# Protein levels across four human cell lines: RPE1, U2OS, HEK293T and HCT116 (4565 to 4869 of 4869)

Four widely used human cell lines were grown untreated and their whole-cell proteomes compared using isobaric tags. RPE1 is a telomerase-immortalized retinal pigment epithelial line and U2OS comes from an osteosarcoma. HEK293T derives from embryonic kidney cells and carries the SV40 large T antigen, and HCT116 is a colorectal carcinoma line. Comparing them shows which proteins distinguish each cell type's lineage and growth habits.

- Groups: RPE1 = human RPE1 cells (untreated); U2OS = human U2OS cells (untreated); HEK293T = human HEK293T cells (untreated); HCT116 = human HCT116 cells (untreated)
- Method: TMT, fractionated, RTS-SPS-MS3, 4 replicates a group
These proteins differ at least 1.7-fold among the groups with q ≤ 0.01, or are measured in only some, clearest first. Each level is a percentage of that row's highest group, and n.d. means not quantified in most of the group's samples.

symbol	description	RPE1	U2OS	HEK293T	HCT116
KLHL28	Kelch-like protein 28	51	100	60	73
MFAP1	Microfibrillar-associated protein 1	51	66	87	100
TIMM13	Mitochondrial import inner membrane translocase subunit Tim13	58	48	100	49
DDX19A	ATP-dependent RNA helicase DDX19A	54	70	100	78
TPGS1	Tubulin polyglutamylase complex subunit 1	100	54	90	80
POLL	DNA polymerase lambda	52	58	71	100
SLC16A1	Monocarboxylate transporter 1	57	71	100	62
RGPD5	RANBP2-like and GRIP domain-containing protein 5/6	56	92	79	100
NENF	Neudesin	55	74	100	72
BUD31	Protein BUD31 homolog	51	100	46	81
YIPF3	Protein YIPF3	100	67	57	65
NDUFA3	NADH dehydrogenase [ubiquinone] 1 alpha subcomplex subunit 3	90	45	100	85
RANBP17	Ran-binding protein 17	54	85	100	77
ZFHX3	Zinc finger homeobox protein 3	90	89	100	56
ATP7A	Copper-transporting ATPase 1	76	84	100	54
KLF16	Krueppel-like factor 16	61	61	51	100
ACTR1A	Alpha-centractin	100	78	71	55
MAPK1IP1L	MAPK-interacting and spindle-stabilizing protein-like	71	100	36	49
CGGBP1	CGG triplet repeat-binding protein 1	71	100	81	45
POP7	Ribonuclease P protein subunit p20	52	64	100	75
DESI1	Desumoylating isopeptidase 1	100	42	58	44
GUK1	Guanylate kinase	100	64	54	45
HSPE1	10 kDa heat shock protein, mitochondrial	53	90	70	100
FYTTD1	UAP56-interacting factor	100	79	66	51
NAB1	NGFI-A-binding protein 1	53	61	55	100
PRKCI	Protein kinase C iota type	88	100	98	52
PAFAH1B2	Platelet-activating factor acetylhydrolase IB subunit alpha2	61	49	77	100
LAS1L	Ribosomal biogenesis protein LAS1L	53	89	100	63
NDUFB4	NADH dehydrogenase [ubiquinone] 1 beta subcomplex subunit 4	100	55	95	98
ZFTRAF1	Zinc finger TRAF-type-containing protein 1	82	100	75	53
CCNDBP1	Cyclin-D1-binding protein 1	100	56	70	73
SLC25A10	Mitochondrial dicarboxylate carrier	56	100	72	66
CHMP4B	Charged multivesicular body protein 4b	100	78	76	57
GEN1	Flap endonuclease GEN homolog 1	100	71	85	54
CSNK2A1	Casein kinase II subunit alpha	56	55	75	100
NUDT2	Bis(5'-nucleosyl)-tetraphosphatase [asymmetrical]	100	75	50	88
NECTIN3	Nectin-3	96	66	55	100
ACD	Adrenocortical dysplasia protein homolog	92	100	47	81
ADO	2-aminoethanethiol dioxygenase	100	71	62	47
C1orf122	Uncharacterized protein C1orf122	78	52	100	75
ZNF142	Zinc finger protein 142	67	100	55	72
NAA38	N-alpha-acetyltransferase 38, NatC auxiliary subunit	84	100	52	60
UIMC1	BRCA1-A complex subunit RAP80	63	100	93	53
SGF29	SAGA-associated factor 29	57	80	100	76
KCTD13	BTB/POZ domain-containing adapter for CUL3-mediated RhoA degradation protein 1	100	56	62	68
ZFYVE27	Protrudin	100	57	49	56
NKIRAS2	NF-kappa-B inhibitor-interacting Ras-like protein 2	60	67	100	55
MTFR1L	Mitochondrial fission regulator 1-like	79	100	42	59
PHYH	Phytanoyl-CoA dioxygenase, peroxisomal	74	67	100	51
GSTP1	Glutathione S-transferase P	68	100	49	53
NFXL1	NF-X1-type zinc finger protein NFXL1	49	65	55	100
AGO1	Protein argonaute-1	100	56	82	93
ADAT1	tRNA-specific adenosine deaminase 1	75	100	59	52
CPAP	Centrosomal P4.1-associated protein	82	56	100	80
DCTN5	Dynactin subunit 5	100	82	49	48
ACTR5	Actin-related protein 5	52	96	100	85
OGFOD3	2-oxoglutarate and iron-dependent oxygenase domain-containing protein 3	63	69	48	100
TTC31	Tetratricopeptide repeat protein 31	100	76	57	54
SETDB1	Histone-lysine N-methyltransferase SETDB1	58	56	100	76
PCID2	PCI domain-containing protein 2	69	86	53	100
EI24	Etoposide-induced protein 2.4 homolog	68	56	100	94
DHCR7	7-dehydrocholesterol reductase	53	100	81	83
PPP4R3B	Serine/threonine-protein phosphatase 4 regulatory subunit 3B	57	100	67	57
KDM4A	Lysine-specific demethylase 4A	58	100	99	83
CBFB	Core-binding factor subunit beta	100	56	54	65
TSNAX	Translin-associated protein X	57	64	100	85
HNRNPA3	Heterogeneous nuclear ribonucleoprotein A3	54	80	100	81
COASY	Bifunctional coenzyme A synthase	98	74	100	57
IKZF5	Zinc finger protein Pegasus	77	53	57	100
GINS4	DNA replication complex GINS protein SLD5	82	100	90	54
EZH2	Histone-lysine N-methyltransferase EZH2	62	50	78	100
YBX1	Y-box-binding protein 1	100	61	55	61
SNRPD1	Small nuclear ribonucleoprotein Sm D1	50	73	100	93
C11orf98	Uncharacterized protein C11orf98	65	76	52	100
SUFU	Suppressor of fused homolog	69	100	66	57
HSD17B10	3-hydroxyacyl-CoA dehydrogenase type-2	69	100	87	54
PELO	Protein pelota homolog	65	56	81	100
FBXO28	F-box only protein 28	57	100	72	81
NME6	Nucleoside diphosphate kinase 6	62	66	100	49
DHRS13	Dehydrogenase/reductase SDR family member 13	47	100	77	77
SIRT3	NAD-dependent protein deacetylase sirtuin-3, mitochondrial	64	55	93	100
ARMC6	Armadillo repeat-containing protein 6	71	57	100	64
DENR	Density-regulated protein	55	100	90	63
SMAD2	Mothers against decapentaplegic homolog 2	100	73	52	71
CFAP36	Cilia- and flagella-associated protein 36	69	53	100	63
STARD3	StAR-related lipid transfer protein 3	80	100	52	85
SNRPE	Small nuclear ribonucleoprotein E	57	57	100	79
ACAD10	Acyl-CoA dehydrogenase family member 10	58	57	72	100
TFDP1	Transcription factor Dp-1	60	57	66	100
ZNF581	Zinc finger protein 581	56	71	87	100
RPRD1B	Regulation of nuclear pre-mRNA domain-containing protein 1B	55	80	100	69
DOHH	Deoxyhypusine hydroxylase	100	63	51	84
PIK3R3	Phosphatidylinositol 3-kinase regulatory subunit gamma	58	100	98	46
ANKRD13C	Ankyrin repeat domain-containing protein 13C	74	49	100	51
TXNDC12	Thioredoxin domain-containing protein 12	85	100	54	83
TIMM22	Mitochondrial import inner membrane translocase subunit Tim22	67	65	100	56
RIC8B	Chaperone Ric-8B	81	55	76	100
FASTKD3	FAST kinase domain-containing protein 3, mitochondrial	56	100	99	99
INO80E	INO80 complex subunit E	58	54	62	100
NIFK	MKI67 FHA domain-interacting nucleolar phosphoprotein	54	81	73	100
H2AC11	Histone H2A type 1	58	56	100	81
CHMP6	Charged multivesicular body protein 6	86	100	58	58
FAM98A	Protein FAM98A	76	100	85	54
MCAT	Malonyl-CoA-acyl carrier protein transacylase, mitochondrial	55	83	100	95
POMGNT2	Protein O-linked-mannose beta-1,4-N-acetylglucosaminyltransferase 2	50	100	90	64
ERH	Enhancer of rudimentary homolog	48	100	68	78
SNRPA1	U2 small nuclear ribonucleoprotein A'	58	60	100	80
TMEM164	Transmembrane protein 164	95	55	100	72
RPS27	Small ribosomal subunit protein eS27	60	52	100	96
MSL2	E3 ubiquitin-protein ligase MSL2	52	64	69	100
CHTF8	Chromosome transmission fidelity protein 8 homolog	56	84	78	100
MAEA	E3 ubiquitin-protein transferase MAEA	56	64	93	100
APH1A	Gamma-secretase subunit APH-1A	84	78	100	53
ADISSP	Adipose-secreted signaling protein	58	78	100	90
PCBP1	Poly(rC)-binding protein 1	74	100	58	72
C18orf21	UPF0711 protein C18orf21	55	62	94	100
R3HDM4	R3H domain-containing protein 4	61	78	56	100
FIG4	Polyphosphoinositide phosphatase	100	58	68	57
SNIP1	Smad nuclear-interacting protein 1	56	91	94	100
PPP1R11	E3 ubiquitin-protein ligase PPP1R11	83	100	53	44
ATF7	Cyclic AMP-dependent transcription factor ATF-7	100	56	91	67
ATPAF2	ATP synthase mitochondrial F1 complex assembly factor 2	57	65	74	100
UFC1	Ubiquitin-fold modifier-conjugating enzyme 1	77	58	100	46
ACSF2	Medium-chain acyl-CoA ligase ACSF2, mitochondrial	100	82	76	56
RUSC1	AP-4 complex accessory subunit RUSC1	54	66	75	100
TADA3	Transcriptional adapter 3	57	75	100	67
RBFA	Putative ribosome-binding factor A, mitochondrial	56	81	60	100
ORC3	Origin recognition complex subunit 3	57	71	99	100
TRMT61A	tRNA (adenine(58)-N(1))-methyltransferase catalytic subunit TRMT61A	72	94	100	53
NDEL1	Nuclear distribution protein nudE-like 1	100	54	65	70
PPIA	Peptidyl-prolyl cis-trans isomerase A	62	100	56	65
QPCTL	Glutaminyl-peptide cyclotransferase-like protein	79	100	71	53
BLTP2	Bridge-like lipid transfer protein family member 2	92	100	63	56
ING1	Inhibitor of growth protein 1	65	73	56	100
COA5	Cytochrome c oxidase assembly factor 5	47	100	50	35
WHR1	Winged helix repair factor 1	58	53	100	51
PQBP1	Polyglutamine-binding protein 1	59	100	72	55
HSDL1	Inactive hydroxysteroid dehydrogenase-like protein 1	53	86	69	100
RNF146	E3 ubiquitin-protein ligase RNF146	62	52	100	62
DUT	Deoxyuridine 5'-triphosphate nucleotidohydrolase, mitochondrial	100	91	54	67
CEP104	Centrosomal protein of 104 kDa	100	52	99	83
H2BC26	Histone H2B type 3-B	48	48	100	66
LAMTOR2	Ragulator complex protein LAMTOR2	95	100	78	56
NT5C	5'(3')-deoxyribonucleotidase, cytosolic type	45	50	74	100
TANGO2	Transport and Golgi organization protein 2 homolog	100	73	51	35
PSPH	Phosphoserine phosphatase	54	100	53	54
QTRT2	Queuine tRNA-ribosyltransferase accessory subunit 2	54	67	100	87
ANGEL2	Protein angel homolog 2	73	62	100	57
GPAA1	GPI-anchor transamidase component GPAA1	100	91	68	58
MBLAC2	Acyl-coenzyme A thioesterase MBLAC2	100	56	90	57
GGNBP2	Gametogenetin-binding protein 2	82	100	51	85
HMGB1	High mobility group protein B1	57	66	78	100
ABI2	Abl interactor 2	100	67	54	58
MPV17L2	Mpv17-like protein 2	68	54	100	94
CENPM	Centromere protein M	71	100	100	55
PRPF38A	Pre-mRNA-splicing factor 38A	56	72	92	100
PAIP2	Polyadenylate-binding protein-interacting protein 2	60	53	67	100
PEX16	Peroxisomal membrane protein PEX16	57	100	71	71
RANBP6	Ran-binding protein 6	100	97	61	57
MAP3K1	Mitogen-activated protein kinase kinase kinase 1	53	97	100	92
SLC15A4	Solute carrier family 15 member 4	100	57	55	58
LAMTOR3	Ragulator complex protein LAMTOR3	100	91	84	44
POLR2H	DNA-directed RNA polymerases I, II, and III subunit RPABC3	57	79	85	100
PXMP2	Peroxisomal membrane protein 2	77	100	89	55
IMPA2	Inositol monophosphatase 2	79	57	61	100
C1orf50	Uncharacterized protein C1orf50	68	100	70	53
RBM7	RNA-binding protein 7	75	100	52	69
DNAL4	Dynein axonemal light chain 4	62	54	90	100
PDRG1	p53 and DNA damage-regulated protein 1	67	100	57	89
PIR	Pirin	54	51	64	100
DENND5A	DENN domain-containing protein 5A	100	90	58	55
TNRC6B	Trinucleotide repeat-containing gene 6B protein	61	100	55	57
MED22	Mediator of RNA polymerase II transcription subunit 22	54	74	100	73
RBBP4	Histone-binding protein RBBP4	54	92	100	85
GFER	FAD-linked sulfhydryl oxidase ALR	55	73	64	100
RPUSD3	Mitochondrial mRNA pseudouridine synthase RPUSD3	54	95	100	83
NDUFB9	NADH dehydrogenase [ubiquinone] 1 beta subcomplex subunit 9	64	50	100	94
KXD1	KxDL motif-containing protein 1	100	55	76	62
GPSM2	G-protein-signaling modulator 2	94	100	53	59
NUDT8	Mitochondrial coenzyme A diphosphatase NUDT8	56	80	100	48
PNPO	Pyridoxine-5'-phosphate oxidase	84	100	39	80
ERI3	ERI1 exoribonuclease 3	50	100	53	70
UTP11	Probable U3 small nucleolar RNA-associated protein 11	56	85	64	100
ARID5B	AT-rich interactive domain-containing protein 5B	92	100	72	56
ARL2	ADP-ribosylation factor-like protein 2	100	46	85	62
DBT	Lipoamide acyltransferase component of branched-chain alpha-keto acid dehydrogenase complex, mitochondrial	59	57	100	73
PSMG4	Proteasome assembly chaperone 4	62	53	100	78
CCNQ	Cyclin-Q	52	100	86	78
LRRC47	Leucine-rich repeat-containing protein 47	86	56	72	100
PTDSS1	Phosphatidylserine synthase 1	100	64	56	64
VPS26C	Vacuolar protein sorting-associated protein 26C	100	56	64	66
TOMM5	Mitochondrial import receptor subunit TOM5 homolog	58	78	77	100
WDR77	Methylosome protein WDR77	51	100	69	68
DDT	D-dopachrome decarboxylase	98	33	100	40
ACTBL2	Beta-actin-like protein 2	100	99	49	67
DEF8	Differentially expressed in FDCP 8 homolog	89	94	55	100
TENT2	Poly(A) RNA polymerase GLD2	67	56	77	100
SGK3	Serine/threonine-protein kinase Sgk3	60	50	100	64
MECP2	Methyl-CpG-binding protein 2	78	78	100	52
RWDD1	RWD domain-containing protein 1	65	65	100	56
LYRM7	Complex III assembly factor LYRM7	52	80	100	86
TMED8	Protein TMED8	79	45	82	100
GLUD1	Glutamate dehydrogenase 1, mitochondrial	100	57	72	67
B4GALT7	Beta-1,4-galactosyltransferase 7	100	74	74	53
CLK3	Dual specificity protein kinase CLK3	62	56	64	100
PRKAB1	5'-AMP-activated protein kinase subunit beta-1	91	96	100	56
MYCBP	c-Myc-binding protein	50	52	100	92
WDR47	WD repeat-containing protein 47	100	54	69	62
CUL9	Cullin-9	77	100	55	66
CRCP	DNA-directed RNA polymerase III subunit RPC9	56	64	100	74
CIR1	Corepressor interacting with RBPJ 1	57	75	100	56
COMMD3	COMM domain-containing protein 3	100	82	69	54
ISOC2	Isochorismatase domain-containing protein 2	81	65	100	45
CD2BP2	CD2 antigen cytoplasmic tail-binding protein 2	80	57	100	76
KDELR1	ER lumen protein-retaining receptor 1	74	100	45	50
SUPT4H1	Transcription elongation factor SPT4	46	100	40	82
NABP2	SOSS complex subunit B1	74	55	100	94
ITM2B	Integral membrane protein 2B	100	82	46	53
KCTD5	BTB/POZ domain-containing protein KCTD5	57	53	100	70
MRM3	rRNA methyltransferase 3, mitochondrial	86	51	78	100
TTC3	E3 ubiquitin-protein ligase TTC3	85	57	100	62
ENY2	Transcription and mRNA export factor ENY2	56	69	100	71
OSTC	Oligosaccharyltransferase complex subunit OSTC	74	100	53	57
NIPSNAP1	Protein NipSnap homolog 1	53	100	96	88
SS18	Protein SSXT	61	50	100	87
MRPL41	Large ribosomal subunit protein mL41	100	85	45	45
NFIA	Nuclear factor 1 A-type	76	100	55	83
THOC6	THO complex subunit 6	100	67	78	48
SLX4	Structure-specific endonuclease subunit SLX4	64	100	81	54
DYNC2I2	Cytoplasmic dynein 2 intermediate chain 2	60	54	100	72
RPL11	Large ribosomal subunit protein uL5	100	61	55	61
PANK3	Pantothenate kinase 3	53	100	87	100
TIMM10B	Mitochondrial import inner membrane translocase subunit Tim10 B	76	100	62	45
CENPO	Centromere protein O	46	100	71	70
JPT2	Jupiter microtubule associated homolog 2	70	100	57	59
DYM	Dymeclin	100	53	79	89
PRRC1	Protein PRRC1	100	80	57	58
OXSM	3-oxoacyl-[acyl-carrier-protein] synthase, mitochondrial	55	99	77	100
RFK	Riboflavin kinase	43	63	100	50
C19orf25	UPF0449 protein C19orf25	72	48	100	86
CRTC1	CREB-regulated transcription coactivator 1	100	84	89	53
CSNK2B	Casein kinase II subunit beta	51	100	60	92
IFT43	Intraflagellar transport protein 43 homolog	62	61	100	55
TMCO6	Transmembrane and coiled-coil domain-containing protein 6	78	50	66	100
UBE2N	Ubiquitin-conjugating enzyme E2 N	100	50	70	61
CEP295	Centrosomal protein of 295 kDa	81	56	98	100
H1-3	Histone H1.3	51	60	100	56
CUTA	Protein CutA	100	87	74	50
COQ5	2-methoxy-6-polyprenyl-1,4-benzoquinol methylase, mitochondrial	57	89	100	72
ST7	Suppressor of tumorigenicity 7 protein	100	75	60	55
MRPL43	Large ribosomal subunit protein mL43	100	90	47	63
NUP43	Nucleoporin Nup43	82	100	76	56
ASF1B	Histone chaperone ASF1B	85	51	66	100
CDC26	Anaphase-promoting complex subunit CDC26	56	70	89	100
MRPS34	Small ribosomal subunit protein mS34	83	56	100	84
RNASEH2A	Ribonuclease H2 subunit A	100	76	68	49
TUBAL3	Tubulin alpha chain-like 3	100	90	45	65
NCBP2AS2	Protein NCBP2AS2	64	100	57	77
AMN1	Protein AMN1 homolog	56	57	68	100
BOLA3	BolA-like protein 3	53	100	70	70
RPA3	Replication protein A 14 kDa subunit	79	58	100	50
GEMIN8	Gem-associated protein 8	75	53	100	86
PLEKHH1	Pleckstrin homology domain-containing family H member 1	51	61	95	100
BRWD1	Bromodomain and WD repeat-containing protein 1	60	57	75	100
DDA1	DET1- and DDB1-associated protein 1	54	64	61	100
GORASP2	Golgi reassembly-stacking protein 2	100	57	63	60
LYPLA1	Acyl-protein thioesterase 1	100	54	60	47
TRIM41	E3 ubiquitin-protein ligase TRIM41	72	58	100	89
POLD2	DNA polymerase delta subunit 2	100	94	79	57
MRPL23	Large ribosomal subunit protein uL23m	100	63	53	64
NUP37	Nucleoporin Nup37	94	54	87	100
TBCEL	Tubulin-specific chaperone cofactor E-like protein	100	60	78	58
MDP1	Magnesium-dependent phosphatase 1	100	43	78	79
TRAPPC2L	Trafficking protein particle complex subunit 2-like protein	82	47	100	63
C12orf57	Protein C10	75	100	49	78
ILRUN	Protein ILRUN	72	100	70	57
GABPB1	GA-binding protein subunit beta-1	57	78	85	100
UBTF	Nucleolar transcription factor 1	75	56	98	100
MTPN	Myotrophin	100	51	76	63
SRP19	Signal recognition particle 19 kDa protein	68	100	55	58
GTPBP8	GTP-binding protein 8	88	75	100	57
TMCO4	Transmembrane and coiled-coil domain-containing protein 4	88	75	53	100
SNU13	NHP2-like protein 1	52	79	54	100
COX5B	Cytochrome c oxidase subunit 5B, mitochondrial	53	100	93	98
H2AZ1	Histone H2A.Z	53	70	91	100
MRPS18C	Small ribosomal subunit protein bS18m	77	100	53	76
TXNDC11	Thioredoxin domain-containing protein 11	87	58	61	100
RPL23	60S ribosomal protein L23	77	69	53	100
SRSF3	Serine/arginine-rich splicing factor 3	56	100	65	75
EFCAB3	EF-hand calcium-binding domain-containing protein 3	50	46	100	74
ELOB	Elongin-B	100	85	54	59
ZNF507	Zinc finger protein 507	57	77	98	100
ZCRB1	Zinc finger CCHC-type and RNA-binding motif-containing protein 1	58	81	100	85
SAP30	Histone deacetylase complex subunit SAP30	58	100	54	67
LRRC57	Leucine-rich repeat-containing protein 57	100	59	67	56
ISCU	Iron-sulfur cluster assembly enzyme ISCU	57	68	66	100
H1-4	Histone H1.4	55	74	100	74
ALG3	Dol-P-Man:Man(5)GlcNAc(2)-PP-Dol alpha-1,3-mannosyltransferase	67	100	57	60
CNBP	CCHC-type zinc finger nucleic acid binding protein	68	66	52	100
CKS1B	Cyclin-dependent kinases regulatory subunit 1	76	100	55	79
ERVK3-1	Endogenous retrovirus group K3 member 1	55	79	100	68
ZNF512	Zinc finger protein 512	55	100	90	85
NDUFA5	NADH dehydrogenase [ubiquinone] 1 alpha subcomplex subunit 5	100	86	57	61
ZBTB2	Zinc finger and BTB domain-containing protein 2	57	100	78	85
BRK1	Protein BRICK1	90	100	56	68